== Plasma amino acids in rats after vertical sleeve gastrectomy or sham surgery, fasted and refed ==

Vertical sleeve gastrectomy is a bariatric operation that removes most of the stomach's greater curvature, leaving a narrow tube. It causes weight loss and metabolic changes that go beyond reduced food intake. Plasma amino acids were measured by gas chromatography–mass spectrometry in rats given either this operation or a sham operation. Blood was taken after an overnight fast and again after two hours of refeeding on a 45% high-fat diet.

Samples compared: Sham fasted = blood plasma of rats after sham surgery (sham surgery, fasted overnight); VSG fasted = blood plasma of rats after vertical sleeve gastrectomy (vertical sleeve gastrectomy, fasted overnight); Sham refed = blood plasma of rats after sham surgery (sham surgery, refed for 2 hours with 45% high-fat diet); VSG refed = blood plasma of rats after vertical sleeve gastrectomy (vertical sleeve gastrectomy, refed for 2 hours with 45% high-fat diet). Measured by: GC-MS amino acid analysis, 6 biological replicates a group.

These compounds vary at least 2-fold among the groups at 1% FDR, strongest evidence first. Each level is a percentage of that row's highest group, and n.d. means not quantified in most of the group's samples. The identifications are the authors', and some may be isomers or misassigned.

- Serine; Sham fasted = 45, VSG fasted = 100, Sham refed = 48, VSG refed = 89
- Glycine; Sham fasted = 88, VSG fasted = 100, Sham refed = 47, VSG refed = 76
- Aspartic acid; Sham fasted = 47, VSG fasted = 100, Sham refed = 34, VSG refed = 79
- Glutamic acid; Sham fasted = 53, VSG fasted = 100, Sham refed = 40, VSG refed = 84
- Hydroxyproline; Sham fasted = 55, VSG fasted = 100, Sham refed = 46, VSG refed = 86

Serine, glycine, aspartate, glutamate and hydroxyproline were all highest in fasted rats after gastrectomy. Serine and glycine were also well above sham levels after refeeding. Raised circulating glycine and serine are a recognised feature of the metabolic response to bariatric surgery.